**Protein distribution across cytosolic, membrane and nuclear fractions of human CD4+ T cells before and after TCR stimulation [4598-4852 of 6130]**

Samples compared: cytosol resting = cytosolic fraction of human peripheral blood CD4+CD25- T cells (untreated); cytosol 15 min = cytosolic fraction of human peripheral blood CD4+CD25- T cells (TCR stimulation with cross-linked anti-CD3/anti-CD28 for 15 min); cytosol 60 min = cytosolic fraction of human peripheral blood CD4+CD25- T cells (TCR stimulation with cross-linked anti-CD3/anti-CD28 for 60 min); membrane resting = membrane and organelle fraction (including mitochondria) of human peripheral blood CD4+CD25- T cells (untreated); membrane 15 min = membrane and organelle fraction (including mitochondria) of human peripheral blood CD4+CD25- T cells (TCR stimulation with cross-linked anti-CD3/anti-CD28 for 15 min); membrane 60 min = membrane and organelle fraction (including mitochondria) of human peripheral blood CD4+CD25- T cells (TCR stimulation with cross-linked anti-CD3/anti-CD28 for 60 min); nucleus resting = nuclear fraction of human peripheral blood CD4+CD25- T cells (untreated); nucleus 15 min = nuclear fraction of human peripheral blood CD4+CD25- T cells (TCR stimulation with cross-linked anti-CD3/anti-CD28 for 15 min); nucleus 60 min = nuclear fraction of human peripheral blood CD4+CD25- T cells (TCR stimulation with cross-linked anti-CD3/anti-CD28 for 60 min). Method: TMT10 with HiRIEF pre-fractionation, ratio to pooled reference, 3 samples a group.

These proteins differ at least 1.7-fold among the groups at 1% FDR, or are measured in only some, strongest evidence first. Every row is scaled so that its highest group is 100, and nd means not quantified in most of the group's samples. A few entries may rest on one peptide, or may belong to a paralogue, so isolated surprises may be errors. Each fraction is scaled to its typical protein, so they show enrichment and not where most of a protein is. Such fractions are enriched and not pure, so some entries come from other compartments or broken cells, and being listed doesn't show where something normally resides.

gene name	name	cytosol resting	cytosol 15 min	cytosol 60 min	membrane resting	membrane 15 min	membrane 60 min	nucleus resting	nucleus 15 min	nucleus 60 min
KIAA2013	Uncharacterized protein KIAA2013	38	40	40	100	82	96	36	38	25
GNAI3	Guanine nucleotide-binding protein G(i) subunit alpha-3	44	45	44	97	86	100	45	49	41
RPUSD4	Pseudouridylate synthase RPUSD4, mitochondrial	37	23	25	80	81	82	65	78	100
ZNF691	Zinc finger protein 691	33	33	34	50	50	49	93	87	100
STN1	CST complex subunit STN1	47	46	46	37	40	39	74	72	100
JMJD6	arginine demethylase and lysine hydroxylase	100	98	99	60	64	65	48	41	42
EFHD1	EF-hand domain-containing protein D1	26	25	27	41	38	38	74	77	100
CCR2	C-C chemokine receptor type 2	34	41	40	87	84	100	45	48	39
LGALS8	Galectin-8	40	36	36	90	87	100	67	70	72
ZNF830	Zinc finger protein 830	32	30	32	44	47	50	89	73	100
SPTLC1	Serine palmitoyltransferase 1	43	32	36	97	84	100	57	57	66
SLAMF1	Signaling lymphocytic activation molecule	36	34	36	87	93	100	58	54	53
SNRPG	Small nuclear ribonucleoprotein G	27	28	29	44	45	45	100	72	99
MARCKSL1	MARCKS-related protein	64	74	63	100	94	91	34	41	35
FKBP11	Peptidyl-prolyl cis-trans isomerase FKBP11	36	39	43	100	94	100	62	59	56
TARBP1	tRNA (guanosine(18)-2'-O)-methyltransferase TARBP1	98	100	99	35	33	32	38	34	42
BANF1	Barrier-to-autointegration factor	97	98	91	41	39	34	100	78	88
SFT2D3	Vesicle transport protein SFT2C	24	24	26	80	94	100	41	46	66
COASY	Bifunctional coenzyme A synthase	90	96	100	60	57	59	33	35	44
SH3BP1	SH3 domain binding protein 1	96	99	100	59	59	57	51	45	60
MVB12B	Multivesicular body subunit 12B	95	100	93	50	54	49	38	40	45
CD96	CD96 molecule	33	32	35	100	84	98	51	44	47
GOSR2	golgi SNAP receptor complex member 2	36	39	33	94	91	100	75	73	95
TNPO2	Transportin-2	100	96	93	38	40	33	46	35	55
PNPLA2	Patatin-like phospholipase domain-containing protein 2	92	100	97	48	43	40	37	41	36
AGT	Angiotensinogen	51	50	52	31	30	25	69	56	100
PHACTR4	Phosphatase and actin regulator 4	98	91	100	42	41	34	40	39	49
CPTP	Ceramide-1-phosphate transfer protein	63	54	73	34	38	26	80	70	100
NEMF	Ribosome quality control complex subunit NEMF	98	96	100	50	47	45	39	38	43
ZNF775	zinc finger protein 775	42	45	43	44	45	46	84	71	100
ACTN4	Alpha-actinin-4	100	99	98	54	52	50	44	40	57
FKBP11	FK506 binding protein 11	19	19	16	100	97	100	63	66	54
COPS2	COP9 signalosome complex subunit 2	100	99	100	53	53	50	41	37	44
METTL5	rRNA N(6)-adenosine-methyltransferase METTL5	91	100	92	40	36	35	28	24	35
PABPC4	poly(A) binding protein cytoplasmic 4	97	100	95	51	51	54	41	46	60
RAB23	Ras-related protein Rab-23	32	34	32	100	83	91	42	41	34
RAB33B	Ras-related protein Rab-33B	36	43	42	96	92	100	48	57	42
PIH1D1	PIH1 domain-containing protein 1	92	100	89	45	41	41	40	35	48
DBN1	Drebrin	32	35	32	29	30	30	72	62	100
PIK3CG	Phosphatidylinositol 4,5-bisphosphate 3-kinase catalytic subunit gamma isoform	98	100	97	54	53	50	43	41	33
FBXO6	F-box protein 6	92	95	100	36	36	33	45	31	61
SLFN5	Schlafen family member 5	40	40	40	52	50	55	86	80	100
PSMA3	Proteasome subunit alpha type-3	100	99	96	57	54	50	41	40	51
PEX19	peroxisomal biogenesis factor 19	93	100	93	62	56	60	28	27	28
SERPINA4	Kallistatin	39	44	45	36	31	29	78	58	100
SMAD4	SMAD family member 4	97	100	99	48	45	46	40	45	52
TFB2M	Dimethyladenosine transferase 2, mitochondrial	29	36	32	96	87	100	79	84	95
PM20D2	Xaa-Arg dipeptidase	92	95	100	40	39	36	54	53	57
C15orf61	Uncharacterized protein C15orf61	37	31	46	99	98	100	71	52	65
IVNS1ABP	Influenza virus NS1A-binding protein	94	100	100	43	38	41	42	39	49
LGALS9	Galectin-9	38	40	39	94	95	100	68	69	62
KHNYN	Protein KHNYN	100	100	94	55	55	50	41	43	45
BBS2	Bardet-Biedl syndrome 2	92	100	99	30	25	24	20	12	11
ALAS1	5-aminolevulinate synthase, non-specific, mitochondrial	25	16	14	81	78	100	45	58	93
GOLPH3L	Golgi phosphoprotein 3-like	90	91	100	54	43	45	31	31	23
HNRNPLL	heterogeneous nuclear ribonucleoprotein L like	39	36	38	49	49	53	84	80	100
RPA2	Replication protein A 32 kDa subunit	100	95	99	52	52	53	42	45	50
CDK11B	Cyclin-dependent kinase 11B	35	34	33	93	88	100	69	85	72
TMEM179B	Transmembrane protein 179B	33	37	36	100	85	100	51	59	53
ZC3H4	Zinc finger CCCH domain-containing protein 4	40	38	40	81	84	83	100	83	96
ARFGAP3	ADP ribosylation factor GTPase activating protein 3	94	97	100	75	77	73	41	39	26
CHCHD1	Small ribosomal subunit protein mS37	29	30	25	88	87	100	88	89	99
EPN1	Epsin-1	100	93	93	77	81	84	44	50	41
PIAS1	E3 SUMO-protein ligase PIAS1	31	32	37	45	48	46	86	72	100
LRRC14	Leucine-rich repeat-containing protein 14	89	100	91	44	41	40	38	38	35
PRMT3	Protein arginine N-methyltransferase 3	94	86	100	31	28	26	26	30	29
DNMT3A	DNA (cytosine-5)-methyltransferase 3A	51	50	38	32	34	35	81	60	100
STX11	Syntaxin-11	23	31	23	86	91	100	46	48	51
PDZD8	PDZ domain-containing protein 8	37	22	28	86	89	100	52	49	49
ALKBH5	RNA demethylase ALKBH5	41	37	42	46	46	45	81	82	100
TRAFD1	TRAF-type zinc finger domain-containing protein 1	96	100	95	42	39	40	34	32	47
CTSD	cathepsin D	100	97	99	71	67	75	39	43	47
STX5	Syntaxin-5	37	40	45	95	90	100	50	46	47
EXOSC8	Exosome complex component RRP43	42	41	44	78	79	83	96	92	100
CCDC92	Coiled-coil domain-containing protein 92	97	96	100	63	51	54	36	39	58
AGTPBP1	Cytosolic carboxypeptidase 1	100	94	100	46	47	41	66	52	71
NCL	Nucleolin	42	40	42	78	82	75	88	81	100
VPS39	Vam6/Vps39-like protein	97	100	87	72	70	68	42	39	43
NSUN2	RNA cytosine C(5)-methyltransferase NSUN2	100	95	97	81	84	87	48	48	42
CSGALNACT2	Chondroitin sulfate N-acetylgalactosaminyltransferase 2	28	26	25	95	96	100	38	36	30
TRMT1L	tRNA (guanine(27)-N(2))-dimethyltransferase	39	38	40	59	57	61	95	93	100
ALG8	Dolichyl pyrophosphate Glc1Man9GlcNAc2 alpha-1,3-glucosyltransferase	32	33	35	84	78	100	65	56	57
PITPNM2	Membrane-associated phosphatidylinositol transfer protein 2	39	43	39	85	89	100	69	71	65
FLOT1	Flotillin-1	33	32	34	38	50	39	87	100	86
BAG6	Large proline-rich protein BAG6	99	100	99	49	49	48	52	40	48
HRG	Histidine-rich glycoprotein	60	60	39	38	32	35	81	67	100
ALKBH8	tRNA (carboxymethyluridine(34)-5-O)-methyltransferase ALKBH8	100	96	96	53	48	46	48	36	55
GXYLT1	Glucoside xylosyltransferase 1	30	28	32	98	89	100	52	59	37
HAUS1	HAUS augmin-like complex subunit 1	96	100	100	49	46	46	52	44	57
RPL10A	Large ribosomal subunit protein uL1	97	100	96	50	48	47	54	47	58
HSD17B8	(3R)-3-hydroxyacyl-CoA dehydrogenase	27	26	26	100	99	95	60	60	50
PSME3	proteasome activator subunit 3	90	97	100	88	87	91	40	48	43
CLASP2	cytoplasmic linker associated protein 2	99	90	100	36	43	36	48	42	62
PABPC1	poly(A) binding protein cytoplasmic 1	99	100	96	58	58	62	50	47	54
TRIT1	tRNA dimethylallyltransferase	51	46	46	98	99	100	49	54	45
PSMD14	26S proteasome non-ATPase regulatory subunit 14	98	96	100	51	53	48	44	41	47
TRNT1	CCA tRNA nucleotidyltransferase 1, mitochondrial	99	100	94	54	54	54	45	36	41
QSOX1	Sulfhydryl oxidase 1	20	25	20	30	30	29	67	41	100
WDR12	Ribosome biogenesis protein WDR12	55	49	54	45	44	42	77	77	100
SLC9A9	Sodium/hydrogen exchanger 9	28	26	26	90	83	100	39	42	32
COPG2	Coatomer subunit gamma-2	98	100	100	68	69	72	52	47	45
SZRD1	SUZ RNA-binding domain-containing	97	100	92	45	43	39	23	25	41
TAMM41	Phosphatidate cytidylyltransferase, mitochondrial	36	33	34	91	88	100	42	45	34
TLN2	Talin-2	100	99	100	50	48	46	52	43	56
LBP	Lipopolysaccharide-binding protein	25	25	18	21	18	19	56	44	100
IL18R1	Interleukin-18 receptor 1	42	39	42	99	89	100	51	57	53
RBIS	Ribosomal biogenesis factor	51	54	57	45	40	47	91	72	100
AP5Z1	adaptor related protein complex 5 zeta 1 subunit	99	98	100	48	49	43	36	41	51
MAN1A1	Mannosyl-oligosaccharide 1,2-alpha-mannosidase IA	19	22	24	100	90	96	39	40	29
UBP1	Upstream-binding protein 1	82	87	89	39	39	36	81	73	100
GYG1	Glycogenin-1	95	100	99	36	38	30	34	30	38
MRFAP1	MORF4 family-associated protein 1	32	30	32	54	48	57	62	71	100
ENSP00000451235.1		100	95	99	61	60	59	46	49	48
PTPRJ	Receptor-type tyrosine-protein phosphatase eta	47	44	51	100	91	99	60	64	63
UNC119	Protein unc-119 homolog A	97	100	96	45	42	37	39	37	42
CDK6	Cyclin-dependent kinase 6	96	100	92	27	26	26	34	26	56
HGH1	Protein HGH1 homolog	100	89	83	32	38	30	32	34	67
CD53	Leukocyte surface antigen CD53	47	45	46	96	92	100	55	54	54
LAX1	Lymphocyte transmembrane adapter 1	36	40	36	88	90	100	62	54	46
TBC1D10C	Carabin	93	95	100	43	42	40	57	52	65
PTGES2	Prostaglandin E synthase 2	30	31	26	100	97	100	56	54	60
PSMG2	Proteasome assembly chaperone 2	92	100	95	36	37	36	39	38	57
PPIH	peptidylprolyl isomerase H	82	80	78	45	46	45	88	77	100
CD59	CD59 molecule	42	42	48	97	93	100	51	51	44
DNAJA4	DnaJ homolog subfamily A member 4	95	96	100	60	59	54	39	41	42
TAB3	TGF-beta-activated kinase 1 and MAP3K7-binding protein 3	93	95	100	44	41	39	44	35	44
ESYT1	Extended synaptotagmin-1	36	29	36	99	83	100	32	35	37
ENSP00000483593.1	selenoprotein O	100	97	97	80	78	88	46	49	38
C7orf25	UPF0415 protein C7orf25	96	100	96	38	42	43	63	56	70
CYBC1	Cytochrome b-245 chaperone 1	30	35	26	85	90	100	59	56	48
PIN1	Peptidyl-prolyl cis-trans isomerase NIMA-interacting 1	98	100	99	46	45	35	49	30	40
PPP1CC	protein phosphatase 1 catalytic subunit gamma	48	47	47	41	40	43	75	71	100
FAM69A	family with sequence similarity 69 member A	22	23	18	82	78	100	39	35	25
SSH2	Protein phosphatase Slingshot homolog 2	100	99	98	42	40	38	47	44	56
WASF2	Actin-binding protein WASF2	98	100	100	56	55	53	44	40	42
SRSF11	Serine/arginine-rich splicing factor 11	41	36	39	93	100	100	80	82	81
MRM1	rRNA methyltransferase 1, mitochondrial	26	23	25	99	93	100	67	85	66
SPECC1	Cytospin-B	88	82	86	37	41	37	74	73	100
UBE3B	ubiquitin protein ligase E3B	100	96	98	52	50	46	33	37	38
STAG2	Cohesin subunit SA-2	19	24	23	20	18	20	49	69	100
IDNK	Probable gluconokinase	86	100	89	31	28	23	33	26	57
IMPDH1	Inosine-5'-monophosphate dehydrogenase 1	95	100	100	40	40	39	54	50	48
COX15	Heme A synthase COX15	35	38	33	81	80	100	57	52	38
CLEC16A	Protein CLEC16A	98	100	96	38	43	37	37	31	38
OVCA2	Esterase OVCA2	95	100	92	65	64	61	36	36	41
MINK1	Misshapen-like kinase 1	91	98	100	53	53	47	51	47	54
CD226	CD226 antigen	37	36	40	97	88	100	53	55	39
RPL18A	Large ribosomal subunit protein eL20	94	100	94	45	45	44	51	45	53
MRPL13	Large ribosomal subunit protein uL13m	28	27	30	96	85	100	53	48	47
DHPS	Deoxyhypusine synthase	100	97	100	44	43	41	43	48	51
EFR3A	Protein EFR3 homolog A	39	41	43	96	96	100	71	65	65
ERAP1	Endoplasmic reticulum aminopeptidase 1	42	42	41	91	82	100	43	44	38
POLR2M	DNA-directed RNA polymerase II subunit GRINL1A	93	100	87	38	37	30	27	28	31
NT5C	5'(3')-deoxyribonucleotidase, cytosolic type	89	100	89	57	58	55	40	39	57
CECR1	cat eye syndrome chromosome region, candidate 1	94	100	93	85	79	88	47	50	46
TRMT13	tRNA:m(4)X modification enzyme TRM13 homolog	100	93	99	57	58	53	41	45	57
IDI1	Isopentenyl-diphosphate Delta-isomerase 1	99	100	99	97	92	94	35	36	27
NTAN1	Protein N-terminal asparagine amidohydrolase	93	90	100	34	29	25	29	33	38
RPL22	Large ribosomal subunit protein eL22	96	93	95	48	49	44	83	67	100
CNOT6L	CCR4-NOT transcription complex subunit 6-like	95	100	99	55	56	56	37	44	47
CD9	CD9 molecule	33	34	33	100	94	99	76	66	80
ITGA4	Integrin alpha-4	48	47	45	94	92	100	61	58	57
RPL11	Large ribosomal subunit protein uL5	100	100	100	50	49	46	54	48	55
RAB11FIP1	Rab11 family-interacting protein 1	34	36	33	64	65	72	70	77	100
GCC1	GRIP and coiled-coil domain-containing protein 1	97	95	100	88	86	77	43	49	41
DPP4	Dipeptidyl peptidase 4	48	48	50	100	90	97	62	61	65
ZMAT2	Zinc finger matrin-type protein 2	50	50	49	46	46	49	98	82	100
LY9	T-lymphocyte surface antigen Ly-9	29	36	33	97	89	100	51	50	40
SAR1A	Small COPII coat GTPase SAR1A	95	95	100	83	86	82	40	50	42
RALGAPA2	Ral GTPase-activating protein subunit alpha-2	95	100	94	52	55	47	42	40	45
TSR1	Pre-rRNA-processing protein TSR1 homolog	42	42	42	53	54	54	84	74	100
AIM1	absent in melanoma 1	44	46	45	39	39	39	69	73	100
SYTL2	Synaptotagmin-like protein 2	43	44	38	89	86	100	84	83	99
NUP88	Nuclear pore complex protein Nup88	46	47	47	25	26	23	100	77	78
NRM	nurim (nuclear envelope membrane protein)	38	33	37	93	92	100	67	64	78
ATE1	arginyltransferase 1	98	97	100	31	30	26	24	27	28
TBC1D23	TBC1 domain family member 23	96	100	98	67	71	68	42	45	42
PPP1R12A	Protein phosphatase 1 regulatory subunit 12A	98	97	100	40	40	36	53	58	62
TLR3	Toll-like receptor 3	36	35	35	100	86	97	39	43	40
COA3	Cytochrome c oxidase assembly factor 3 homolog, mitochondrial	22	26	28	73	66	100	54	52	47
SLC12A7	Solute carrier family 12 member 7	34	38	31	93	90	100	61	67	60
FIBP	Acidic fibroblast growth factor intracellular-binding protein	94	90	100	51	42	42	27	30	48
ARL15	ADP-ribosylation factor-like protein 15	26	29	20	73	91	100	33	37	24
AHNAK	Neuroblast differentiation-associated protein AHNAK	94	91	93	100	93	95	50	50	48
TMEM87B	Transmembrane protein 87B	39	39	41	89	78	100	33	42	23
NAPA	Alpha-soluble NSF attachment protein	100	99	100	95	92	100	48	50	49
PARP1	Poly [ADP-ribose] polymerase 1	25	24	24	39	40	45	100	93	94
APPL2	adaptor protein, phosphotyrosine interacting with PH domain and leucine zipper 2	95	100	93	33	30	27	18	23	28
GNLY	Granulysin	39	34	32	30	33	32	100	78	94
CASS4	Cas scaffolding protein family member 4	89	100	99	46	42	47	35	37	34
MRPL33	Large ribosomal subunit protein bL33m	23	20	22	89	88	100	37	41	22
SNX4	Sorting nexin-4	82	89	100	39	36	35	45	43	58
OSBPL11	Oxysterol-binding protein-related protein 11	98	94	100	79	75	71	44	41	41
MTRES1	Mitochondrial transcription rescue factor 1	32	31	32	85	86	100	57	50	50
HS1BP3	HCLS1-binding protein 3	92	100	97	28	27	25	30	31	34
CDKN2C	Cyclin-dependent kinase 4 inhibitor C	100	90	93	36	36	34	40	39	52
EP300	Histone acetyltransferase p300	43	42	40	83	82	92	97	97	100
CLP1	Polyribonucleotide 5'-hydroxyl-kinase Clp1	37	35	35	48	44	54	89	86	100
HERC1	Probable E3 ubiquitin-protein ligase HERC1	95	100	99	38	44	34	39	41	56
TRAPPC2L	Trafficking protein particle complex subunit 2-like protein	97	89	100	48	44	43	43	39	44
ARRB1	Beta-arrestin-1	96	100	92	48	50	45	46	40	51
BCAS3	BCAS3 microtubule associated cell migration factor	100	96	97	53	46	48	38	36	48
ZKSCAN1	Zinc finger protein with KRAB and SCAN domains 1	37	34	31	40	40	40	100	86	98
METTL17	Ribosome assembly protein METTL17, mitochondrial	27	31	34	67	69	72	81	74	100
COX8A	Cytochrome c oxidase subunit 8A, mitochondrial	31	29	34	75	86	100	47	49	48
EHHADH	Peroxisomal bifunctional enzyme	24	24	25	51	45	43	74	56	100
LAMP1	Lysosome-associated membrane glycoprotein 1	47	42	38	96	87	100	55	55	57
ERO1B	ERO1-like protein beta	36	32	32	97	100	98	42	43	35
PPFIBP2	Liprin-beta-2	99	96	100	41	43	36	46	38	52
RPP40	Ribonuclease P protein subunit p40	41	37	40	61	61	62	82	70	100
RPL12	Large ribosomal subunit protein uL11	100	100	96	54	54	50	50	49	64
BTN3A1	Butyrophilin subfamily 3 member A1	40	40	42	91	87	100	51	53	52
CNOT4	CCR4-NOT transcription complex subunit 4	99	90	100	50	49	51	35	38	48
GNG2	G protein subunit gamma 2	33	34	31	94	90	100	42	40	32
KBTBD11	Kelch repeat and BTB domain-containing protein 11	100	98	100	36	35	30	27	30	36
PARP2	poly(ADP-ribose) polymerase 2	35	37	36	66	69	74	88	90	100
CD200	CD200 molecule	39	37	39	88	96	100	40	52	52
RPA3	Replication protein A 14 kDa subunit	100	98	99	51	49	46	45	44	57
ATP6V0A2	ATPase H+ transporting V0 subunit a2	37	35	29	100	94	99	47	61	49
MAST3	Microtubule-associated serine/threonine-protein kinase 3	86	97	100	40	40	39	35	44	39
XRCC1	DNA repair protein XRCC1	37	37	38	47	48	56	78	83	100
TCEANC2	Transcription elongation factor A N-terminal and central domain-containing protein 2	37	37	38	41	39	42	81	79	100
TYW5	tRNA wybutosine-synthesizing protein 5	100	99	100	35	40	31	34	36	42
GIGYF2	GRB10-interacting GYF protein 2	95	95	100	69	66	64	41	46	49
LRG1	Leucine-rich alpha-2-glycoprotein	47	45	41	41	42	37	89	61	100
PITHD1	PITH domain-containing protein 1	97	100	97	38	35	28	30	31	42
MRM2	rRNA methyltransferase 2, mitochondrial	39	38	39	86	85	100	80	82	97
MRPS24	Small ribosomal subunit protein uS3m	27	31	29	79	85	87	94	63	100
RPL13A	Large ribosomal subunit protein uL13	92	100	94	47	47	46	56	45	57
DNPEP	Aspartyl aminopeptidase	98	100	98	69	68	64	48	50	59
SAMHD1	Deoxynucleoside triphosphate triphosphohydrolase SAMHD1	100	96	96	81	85	87	51	50	46
SERPING1	Plasma protease C1 inhibitor	34	57	36	30	32	25	74	51	100
SYNE3	Nesprin-3	39	40	32	79	76	99	100	73	84
TCEB2	transcription elongation factor B subunit 2	100	96	95	51	52	47	45	49	59
ASXL2	additional sex combs like 2, transcriptional regulator	18	24	24	43	38	41	63	83	100
RPL38	Large ribosomal subunit protein eL38	44	46	50	44	40	42	85	76	100
SNX9	Sorting nexin-9	100	99	98	54	49	50	49	39	52
GSTZ1	glutathione S-transferase zeta 1	25	22	24	84	84	100	37	38	36
TRBV12-3	T cell receptor beta variable 12-3	28	33	40	91	100	98	86	81	98
AVL9	AVL9 cell migration associated	52	64	64	100	90	100	44	47	41
STARD5	StAR-related lipid transfer protein 5	99	95	100	22	20	13	14	10	25
TPP1	Tripeptidyl-peptidase 1	83	85	98	100	86	92	47	43	39
HDAC5	Histone deacetylase 5	88	100	97	54	52	43	56	48	67
MTCH1	Mitochondrial carrier homolog 1	20	24	31	80	81	100	39	48	40
HBS1L	HBS1-like protein	97	91	100	51	48	52	42	41	47
TBC1D25	TBC1 domain family member 25	92	99	100	42	46	43	33	29	34
CNTROB	Centrobin	51	41	37	30	37	31	99	90	100
RAD23B	UV excision repair protein RAD23 homolog B	91	88	86	44	44	41	83	77	100
PI4K2A	Phosphatidylinositol 4-kinase type 2-alpha	39	37	33	98	96	100	44	49	33
PTP4A2	Protein tyrosine phosphatase type IVA 2	97	97	100	62	59	65	41	37	45
GPX4	Phospholipid hydroperoxide glutathione peroxidase GPX4	98	100	97	46	44	40	43	39	60
ACAD10	Acyl-CoA dehydrogenase family member 10	33	39	38	87	88	100	59	62	77
FERRY3	Ferry endosomal RAB5 effector complex subunit 3	93	100	70	39	35	29	32	26	41
POLR1D	polymerase (RNA) I subunit D	58	58	58	36	32	29	89	80	100
TRAF5	TNF receptor-associated factor 5	100	98	96	36	38	35	43	43	46